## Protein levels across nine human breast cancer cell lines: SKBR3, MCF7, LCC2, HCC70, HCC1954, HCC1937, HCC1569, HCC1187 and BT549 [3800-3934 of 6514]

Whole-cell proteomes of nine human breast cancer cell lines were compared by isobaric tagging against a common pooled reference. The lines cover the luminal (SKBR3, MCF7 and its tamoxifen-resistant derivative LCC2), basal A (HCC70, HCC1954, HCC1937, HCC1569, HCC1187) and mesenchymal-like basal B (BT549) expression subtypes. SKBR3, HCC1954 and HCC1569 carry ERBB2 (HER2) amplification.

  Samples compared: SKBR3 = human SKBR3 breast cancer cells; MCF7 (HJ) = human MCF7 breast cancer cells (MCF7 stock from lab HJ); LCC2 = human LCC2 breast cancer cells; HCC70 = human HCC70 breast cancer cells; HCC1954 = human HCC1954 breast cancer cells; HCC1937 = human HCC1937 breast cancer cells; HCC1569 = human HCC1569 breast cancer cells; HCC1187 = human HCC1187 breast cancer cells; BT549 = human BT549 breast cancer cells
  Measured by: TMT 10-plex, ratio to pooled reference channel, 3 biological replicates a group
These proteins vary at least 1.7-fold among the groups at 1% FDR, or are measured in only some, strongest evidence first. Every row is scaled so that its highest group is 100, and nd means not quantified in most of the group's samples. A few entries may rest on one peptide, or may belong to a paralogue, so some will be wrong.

| symbol | accession | protein name | SKBR3 | MCF7 (HJ) | LCC2 | HCC70 | HCC1954 | HCC1937 | HCC1569 | HCC1187 | BT549 |
| --- | --- | --- | --- | --- | --- | --- | --- | --- | --- | --- | --- |
| CCDC15 | Q0P6D6 | Coiled-coil domain-containing protein 15 | 37 | 54 | 51 | 64 | 53 | 79 | 72 | 75 | 100 |
| PYM1 | Q9BRP8 | Partner of Y14 and mago | 78 | 100 | 90 | 64 | 62 | 56 | 46 | 56 | 43 |
| POLDIP2 | Q9Y2S7 | Polymerase delta-interacting protein 2 | 100 | 60 | 63 | 50 | 76 | 72 | 63 | 55 | 60 |
| FPGS | Q05932 | Folylpolyglutamate synthase, mitochondrial | 69 | 55 | 59 | 53 | 100 | 86 | 49 | 71 | 47 |
| PACC1 | Q9H813 | Proton-activated chloride channel | 44 | 40 | 38 | 69 | 76 | 62 | 50 | 100 | 85 |
| PTMA | P06454 | Prothymosin alpha | 52 | 83 | 69 | 97 | 59 | 54 | 100 | 67 | 56 |
| ARAP3 | Q8WWN8 | Arf-GAP with Rho-GAP domain, ANK repeat and PH domain-containing protein 3 | 43 | 40 | 43 | 98 | 67 | 100 | 86 | 40 | 38 |
| FAM118A | Q9NWS6 | Protein FAM118A | 84 | 69 | 100 | 39 | 56 | 84 | 53 | 86 | 85 |
| ACP2 | P11117 | Lysosomal acid phosphatase | 83 | 52 | 51 | 50 | 47 | 46 | 47 | 100 | 68 |
| FBXL17 | Q9UF56 | F-box/LRR-repeat protein 17 | 62 | 100 | 63 | 75 | 52 | 51 | 47 | 46 | 59 |
| ACY1 | Q03154 | Aminoacylase-1 | 100 | 38 | 60 | 60 | 49 | 66 | 54 | 33 | 28 |
| HARS2 | P49590 | Histidine--tRNA ligase, mitochondrial | 100 | 74 | 57 | 49 | 53 | 52 | 61 | 56 | 70 |
| GK | P32189 | Glycerol kinase | 76 | 58 | 54 | 69 | 42 | 73 | 100 | 69 | 99 |
| KCNAB2 | Q13303 | Voltage-gated potassium channel subunit beta-2 | 36 | 67 | 77 | 100 | 43 | 52 | 71 | 43 | 63 |
| KMT2C | Q8NEZ4 | Histone-lysine N-methyltransferase 2C | 100 | 73 | 58 | 75 | 59 | 50 | 73 | 66 | 56 |
| IKBKG | ENSG00000073009 | inhibitor of kappa light polypeptide gene enhancer in B-cells, kinase gamma | 25 | 36 | 45 | 25 | 58 | 28 | 41 | 51 | 100 |
| STN1 | Q9H668 | CST complex subunit STN1 | 68 | 65 | 100 | 64 | 51 | 51 | 54 | 41 | 51 |
| C2CD5 | Q86YS7 | C2 domain-containing protein 5 | 71 | 78 | 71 | 80 | 41 | 64 | 64 | 100 | 63 |
| ATRX | P46100 | Transcriptional regulator ATRX | 53 | 79 | 57 | 64 | 60 | 51 | 79 | 100 | 61 |
| CLN5 | O75503 | Bis(monoacylglycero)phosphate synthase CLN5 | 91 | 64 | 66 | 89 | 55 | 100 | 67 | 53 | 46 |
| MAST4 | O15021 | Microtubule-associated serine/threonine-protein kinase 4 | 45 | 94 | 48 | 63 | 83 | 98 | 51 | 100 | 88 |
| PSME2 | Q9UL46 | Proteasome activator complex subunit 2 | 65 | 66 | 82 | 91 | 76 | 100 | 49 | 82 | 75 |
| DYNC1LI2 | O43237 | Cytoplasmic dynein 1 light intermediate chain 2 | 49 | 75 | 67 | 100 | 82 | 95 | 62 | 71 | 71 |
| OSTF1 | Q92882 | Osteoclast-stimulating factor 1 | 75 | 69 | 82 | 87 | 87 | 100 | 57 | 63 | 43 |
| PGGHG | Q32M88 | Protein-glucosylgalactosylhydroxylysine glucosidase | 54 | 54 | 48 | 53 | 31 | 31 | 100 | 32 | 27 |
| FBXO30 | Q8TB52 | F-box only protein 30 | 66 | 54 | 59 | 44 | 71 | 74 | 47 | 65 | 100 |
| RIMOC1 | A6NDU8 | RAB7A-interacting MON1-CCZ1 complex subunit 1 | 86 | 63 | 79 | 100 | 78 | 86 | 49 | 86 | 69 |
| RIOK2 | Q9BVS4 | Serine/threonine-protein kinase RIO2 | 88 | 50 | 53 | 46 | 69 | 54 | 59 | 100 | 89 |
| TMEM30A | Q9NV96 | Cell cycle control protein 50A | 53 | 53 | 51 | 72 | 60 | 69 | 59 | 77 | 100 |
| MCRIP2 | Q9BUT9 | MAPK regulated corepressor interacting protein 2 | 64 | 42 | 100 | 39 | 60 | 59 | 54 | 46 | 45 |
| RNF214 | Q8ND24 | RING finger protein 214 | 57 | 53 | 52 | 67 | 52 | 73 | 82 | 100 | 66 |
| GAK | O14976 | Cyclin-G-associated kinase | 59 | 100 | 60 | 70 | 67 | 50 | 56 | 84 | 65 |
| TARS1 | P26639 | Threonine--tRNA ligase 1, cytoplasmic | 72 | 57 | 51 | 100 | 89 | 94 | 63 | 73 | 79 |
| RNF167 | Q9H6Y7 | E3 ubiquitin-protein ligase RNF167 | 42 | 61 | 62 | 56 | 57 | 67 | 57 | 57 | 100 |
| RAB11B | Q15907 | Ras-related protein Rab-11B | 50 | 53 | 53 | 88 | 57 | 66 | 82 | 100 | 65 |
| CDC42EP3 | Q9UKI2 | Cdc42 effector protein 3 | 64 | 34 | 35 | 58 | 100 | 90 | 55 | 57 | 95 |
| BRD3 | Q15059 | Bromodomain-containing protein 3 | 46 | 79 | 59 | 59 | 49 | 50 | 60 | 100 | 61 |
| UBFD1 | O14562 | Ubiquitin domain-containing protein UBFD1 | 64 | 100 | 96 | 48 | 51 | 81 | 59 | 66 | 62 |
| PDZRN3 | Q9UPQ7 | E3 ubiquitin-protein ligase PDZRN3 | 87 | 43 | 58 | 42 | 31 | 41 | 92 | 91 | 100 |
| ACAT2 | Q9BWD1 | Acetyl-CoA acetyltransferase, cytosolic | 53 | 65 | 48 | 100 | 58 | 64 | 76 | 81 | 77 |
| SATB2 | Q9UPW6 | DNA-binding protein SATB2 | 23 | 53 | 58 | 33 | 34 | 36 | 100 | 30 | 78 |
| HMGXB4 | Q9UGU5 | HMG domain-containing protein 4 | 45 | 96 | 97 | 93 | 61 | 67 | 100 | 98 | 62 |
| CLDND1 | Q9NY35 | Claudin domain-containing protein 1 | 55 | 50 | 47 | 81 | 61 | 64 | 62 | 70 | 100 |
| IFT88 | Q13099 | Intraflagellar transport protein 88 homolog | 78 | 100 | 100 | 66 | 66 | 53 | 73 | 40 | 79 |
| LIMK2 | P53671 | LIM domain kinase 2 | 79 | 52 | 53 | 67 | 90 | 57 | 100 | 67 | 46 |
| GUSB | P08236 | Beta-glucuronidase | 99 | 100 | 53 | 77 | 54 | 49 | 81 | 76 | 48 |
| SHARPIN | Q9H0F6 | Sharpin | 67 | 48 | 47 | 64 | 48 | 100 | 64 | 65 | 67 |
| STX7 | O15400 | Syntaxin-7 | 87 | 75 | 81 | 60 | 81 | 73 | 49 | 70 | 100 |
| NDUFS1 | P28331 | NADH-ubiquinone oxidoreductase 75 kDa subunit, mitochondrial | 100 | 73 | 84 | 57 | 59 | 51 | 62 | 58 | 59 |
| AAMP | Q13685 | Angio-associated migratory cell protein | 55 | 62 | 100 | 40 | 50 | 50 | 51 | 48 | 44 |
| TMX2 | Q9Y320 | Thioredoxin-related transmembrane protein 2 | 100 | 52 | 56 | 59 | 74 | 91 | 58 | 96 | 82 |
| CAPZA1 | P52907 | F-actin-capping protein subunit alpha-1 | 59 | 70 | 61 | 100 | 69 | 82 | 54 | 51 | 78 |
| PDZK1IP1 | Q13113 | PDZK1-interacting protein 1 | 23 | 25 | 16 | 100 | 22 | 50 | 24 | 35 | 44 |
| STX3 | Q13277 | Syntaxin-3 | 82 | 61 | 60 | 69 | 100 | 53 | 47 | 70 | 51 |
| NAP1L1 | P55209 | Nucleosome assembly protein 1-like 1 | 75 | 72 | 100 | 46 | 62 | 86 | 76 | 73 | 84 |
| YAE1 | Q9NRH1 | Protein YAE1 homolog | 73 | 56 | 55 | 41 | 88 | 99 | 41 | 100 | 54 |
| NFATC2 | Q13469 | Nuclear factor of activated T-cells, cytoplasmic 2 | 70 | 100 | 63 | 83 | 46 | 95 | 41 | 41 | 42 |
| CDCA3 | Q99618 | Cell division cycle-associated protein 3 | 52 | 51 | 53 | 72 | 100 | 85 | 72 | 78 | 85 |
| DYNC2LI1 | Q8TCX1 | Cytoplasmic dynein 2 light intermediate chain 1 | 74 | 70 | 100 | 44 | 64 | 55 | 70 | 49 | 48 |
| ANKMY2 | Q8IV38 | Ankyrin repeat and MYND domain-containing protein 2 | 62 | 100 | 51 | 94 | 50 | 64 | 80 | 66 | 72 |
| SPICE1 | Q8N0Z3 | Spindle and centriole-associated protein 1 | 44 | 84 | 63 | 100 | 47 | 60 | 62 | 43 | 57 |
| ZNRF1 | Q8ND25 | E3 ubiquitin-protein ligase ZNRF1 | 42 | 100 | 46 | 63 | 46 | 42 | 39 | 39 | 42 |
| LPIN1 | Q14693 | Phosphatidate phosphatase LPIN1 | 77 | 51 | 81 | 83 | 77 | 74 | 100 | 52 | 89 |
| SLC25A5 | P05141 | ADP/ATP translocase 2 | 99 | 89 | 84 | 95 | 80 | 57 | 52 | 82 | 100 |
| WDR70 | Q9NW82 | WD repeat-containing protein 70 | 66 | 63 | 50 | 100 | 73 | 83 | 72 | 90 | 67 |
| PRXL2C | Q7RTV5 | Peroxiredoxin-like 2C | 43 | 38 | 37 | 43 | 60 | 69 | 50 | 35 | 100 |
| MAP4K2 | Q12851 | Mitogen-activated protein kinase kinase kinase kinase 2 | 62 | 53 | 50 | 87 | 80 | 76 | 100 | 91 | 58 |
| MYG1 | Q9HB07 | MYG1 exonuclease | 80 | 100 | 96 | 55 | 60 | 67 | 67 | 51 | 63 |
| UBLCP1 | Q8WVY7 | Ubiquitin-like domain-containing CTD phosphatase 1 | 67 | 63 | 61 | 63 | 71 | 100 | 50 | 82 | 90 |
| PSMB8 | P28062 | Proteasome subunit beta type-8 | 44 | 39 | 42 | 93 | 100 | 86 | 54 | 92 | 69 |
| NT5C3A | Q9H0P0 | Cytosolic 5'-nucleotidase 3A | 62 | 57 | 51 | 81 | 53 | 81 | 52 | 100 | 54 |
| DBN1 | Q16643 | Drebrin | 57 | 52 | 66 | 59 | 66 | 53 | 68 | 94 | 100 |
| MRPS22 | P82650 | Small ribosomal subunit protein mS22 | 100 | 59 | 61 | 50 | 57 | 59 | 54 | 52 | 53 |
| CUL3 | Q13618 | Cullin-3 | 82 | 96 | 100 | 60 | 69 | 56 | 82 | 63 | 52 |
| MYO5A | Q9Y4I1 | Unconventional myosin-Va | 98 | 95 | 70 | 74 | 100 | 51 | 71 | 66 | 94 |
| MAP3K1 | Q13233 | Mitogen-activated protein kinase kinase kinase 1 | 60 | 100 | 52 | 78 | 69 | 66 | 52 | 74 | 40 |
| GALT | P07902 | Galactose-1-phosphate uridylyltransferase | 86 | 55 | 45 | 80 | 50 | 78 | 89 | 100 | 53 |
| SDAD1 | Q9NVU7 | Protein SDA1 homolog | 84 | 66 | 81 | 50 | 100 | 65 | 76 | 64 | 78 |
| NAV3 | Q8IVL0 | Neuron navigator 3 | 40 | 24 | 37 | 35 | 39 | 71 | 40 | 41 | 100 |
| ADIPOR1 | Q96A54 | Adiponectin receptor protein 1 | 100 | 48 | 58 | 36 | 51 | 43 | 58 | 38 | 43 |
| IDI1 | Q13907 | Isopentenyl-diphosphate Delta-isomerase 1 | 53 | 78 | 62 | 100 | 52 | 58 | 94 | 95 | 66 |
| HERPUD1 | Q15011 | Homocysteine-responsive endoplasmic reticulum-resident ubiquitin-like domain member 1 protein | 100 | 42 | 46 | 65 | 53 | 60 | 78 | 58 | 83 |
| RABL6 | Q3YEC7 | Rab-like protein 6 | 82 | 100 | 56 | 59 | 58 | 52 | 51 | 61 | 56 |
| LIMD1 | Q9UGP4 | LIM domain-containing protein 1 | 100 | 46 | 54 | 61 | 66 | 61 | 54 | 62 | 83 |
| MYL6 | P60660 | Myosin light polypeptide 6 | 82 | 65 | 50 | 96 | 83 | 90 | 77 | 75 | 100 |
| KIT | P10721 | Mast/stem cell growth factor receptor Kit | 35 | 35 | 31 | 73 | 29 | 34 | 34 | 100 | 34 |
| TMEM168 | Q9H0V1 | Transmembrane protein 168 | 97 | 82 | 81 | 65 | 52 | 39 | 100 | 40 | 58 |
| BRME1 | Q0VDD7 | Break repair meiotic recombinase recruitment factor 1 | 33 | 38 | 100 | 55 | 32 | 43 | 79 | 42 | 41 |
| NOL12 | ENSG00000100101 | nucleolar protein 12 | 67 | 44 | 51 | 52 | 60 | 90 | 76 | 55 | 100 |
| WDR19 | Q8NEZ3 | WD repeat-containing protein 19 | 40 | 79 | 46 | 43 | 49 | 38 | 61 | 48 | 100 |
| TRABD | Q9H4I3 | TraB domain-containing protein | 71 | 42 | 49 | 70 | 41 | 51 | 100 | 51 | 59 |
| SP140L | Q9H930 | Nuclear body protein SP140-like protein | 32 | 42 | 33 | 100 | 63 | 76 | 78 | 74 | 57 |
| B4GALNT1 | Q00973 | Beta-1,4 N-acetylgalactosaminyltransferase 1 | 35 | 36 | 54 | 41 | 38 | 42 | 59 | 100 | 77 |
| LRRC8A | Q8IWT6 | Volume-regulated anion channel subunit LRRC8A | 63 | 57 | 51 | 74 | 78 | 83 | 67 | 77 | 100 |
| C22orf39 | ENSG00000269301 | chromosome 22 open reading frame 39 | 44 | 48 | 61 | 26 | 28 | 27 | 24 | 34 | 100 |
| XRCC3 | O43542 | DNA repair protein XRCC3 | 44 | 95 | 100 | 66 | 95 | 71 | 45 | 55 | 51 |
| CASP6 | P55212 | Caspase-6 | 57 | 81 | 96 | 86 | 96 | 53 | 50 | 100 | 40 |
| H1-4 | P10412 | Histone H1.4 | 60 | 87 | 90 | 100 | 84 | 57 | 100 | 64 | 50 |
| RMDN2 | Q96LZ7 | Regulator of microtubule dynamics protein 2 | 44 | 48 | 55 | 99 | 69 | 100 | 61 | 42 | 49 |
| ATE1 | O95260 | Arginyl-tRNA--protein transferase 1 | 77 | 64 | 71 | 62 | 59 | 100 | 60 | 54 | 50 |
| NGLY1 | Q96IV0 | Peptide-N(4)-(N-acetyl-beta-glucosaminyl)asparagine amidase | 100 | 50 | 50 | 57 | 61 | 62 | 47 | 52 | 73 |
| ADGRA3 | Q8IWK6 | Adhesion G protein-coupled receptor A3 | 36 | 60 | 48 | 72 | 57 | 53 | 79 | 100 | 84 |
| CEP162 | Q5TB80 | Centrosomal protein of 162 kDa | 37 | 41 | 37 | 46 | 40 | 39 | 49 | 60 | 100 |
| PC | P11498 | Pyruvate carboxylase, mitochondrial | 98 | 59 | 53 | 79 | 51 | 62 | 100 | 81 | 64 |
| ITPRIP | Q8IWB1 | Inositol 1,4,5-trisphosphate receptor-interacting protein | 63 | 46 | 41 | 80 | 81 | 61 | 52 | 58 | 100 |
| MTMR14 | Q8NCE2 | Phosphatidylinositol-3,5-bisphosphate 3-phosphatase MTMR14 | 61 | 97 | 100 | 52 | 69 | 66 | 49 | 66 | 69 |
| EEA1 | Q15075 | Early endosome antigen 1 | 100 | 91 | 80 | 53 | 61 | 60 | 55 | 53 | 80 |
| HADHA | P40939 | Trifunctional enzyme subunit alpha, mitochondrial | 100 | 76 | 73 | 75 | 62 | 63 | 80 | 58 | 50 |
| PHAF1 | Q9BSU1 | Phagosome assembly factor 1 | 36 | 100 | 82 | 53 | 48 | 45 | 45 | 61 | 38 |
| ADCK5 | ENSG00000261694 | aarF domain containing kinase 5 | 45 | 64 | 53 | 50 | 38 | 100 | 67 | 44 | 36 |
| FANCG | O15287 | Fanconi anemia group G protein | 43 | 96 | 95 | 100 | 86 | 84 | 59 | 57 | 68 |
| RSAD2 | Q8WXG1 | S-adenosylmethionine-dependent nucleotide dehydratase RSAD2 | 35 | 24 | 24 | 56 | 37 | 51 | 52 | 58 | 100 |
| IQGAP3 | Q86VI3 | Ras GTPase-activating-like protein IQGAP3 | 71 | 76 | 64 | 83 | 100 | 64 | 50 | 59 | 65 |
| RBM12B | Q8IXT5 | RNA-binding protein 12B | 50 | 85 | 84 | 76 | 100 | 92 | 92 | 79 | 96 |
| NFKBIE | O00221 | NF-kappa-B inhibitor epsilon | 61 | 63 | 69 | 50 | 60 | 94 | 92 | 100 | 55 |
| BCL9 | ENSG00000266095 | B-cell CLL/lymphoma 9 | 58 | 62 | 62 | 56 | 60 | 41 | 72 | 100 | 53 |
| COG3 | Q96JB2 | Conserved oligomeric Golgi complex subunit 3 | 97 | 91 | 100 | 75 | 75 | 61 | 52 | 64 | 56 |
| KLHDC4 | Q8TBB5 | Kelch domain-containing protein 4 | 46 | 91 | 85 | 61 | 100 | 58 | 53 | 52 | 49 |
| ARLN | Q8WVX3 | Sarcoplasmic/endoplasmic reticulum calcium ATPase regulator ARLN | 43 | 42 | 70 | 61 | 52 | 51 | 65 | 49 | 100 |
| GFUS | Q13630 | GDP-L-fucose synthase | 69 | 62 | 50 | 81 | 53 | 100 | 59 | 92 | 52 |
| ECT2 | Q9H8V3 | Protein ECT2 | 80 | 50 | 74 | 81 | 79 | 100 | 60 | 53 | 70 |
| TIPIN | Q9BVW5 | TIMELESS-interacting protein | 42 | 99 | 100 | 65 | 77 | 72 | 67 | 50 | 49 |
| CNTRL | Q7Z7A1 | Centriolin | 50 | 86 | 70 | 93 | 83 | 100 | 73 | 79 | 96 |
| JUNB | P17275 | Transcription factor JunB | 59 | 56 | 55 | 76 | 84 | 100 | 49 | 63 | 78 |
| HRAS | P01112 | GTPase HRas | 100 | 42 | 41 | 31 | 58 | 34 | 39 | 50 | 38 |
| ATG4A | Q8WYN0 | Cysteine protease ATG4A | 89 | 62 | 76 | 78 | 88 | 58 | 44 | 100 | 81 |
| TRNT1 | Q96Q11 | CCA tRNA nucleotidyltransferase 1, mitochondrial | 75 | 78 | 100 | 51 | 63 | 70 | 89 | 57 | 83 |
| FTO | Q9C0B1 | Alpha-ketoglutarate-dependent dioxygenase FTO | 100 | 48 | 78 | 84 | 93 | 84 | 64 | 62 | 95 |
| LNX1 | Q8TBB1 | E3 ubiquitin-protein ligase LNX | 78 | 74 | 55 | 100 | 62 | 51 | 39 | 84 | 34 |
| MGLL | Q99685 | Monoglyceride lipase | 100 | 61 | 51 | 51 | 85 | 99 | 53 | 51 | 40 |
| SUV39H2 | Q9H5I1 | Histone-lysine N-methyltransferase SUV39H2 | 51 | 43 | 44 | 62 | 52 | 47 | 44 | 100 | 58 |
| RIPK4 | P57078 | Receptor-interacting serine/threonine-protein kinase 4 | 44 | 41 | 46 | 85 | 73 | 76 | 100 | 80 | 71 |
| REEP6 | Q96HR9 | Receptor expression-enhancing protein 6 | 75 | 100 | 75 | 53 | 61 | 70 | 49 | 44 | 37 |
| C17orf97 | ENSG00000260950 | chromosome 17 open reading frame 97 | 91 | 65 | 61 | 65 | 40 | 50 | 100 | 44 | 83 |
| TOM1L2 | Q6ZVM7 | TOM1-like protein 2 | 86 | 100 | 52 | 72 | 68 | 73 | 49 | 47 | 78 |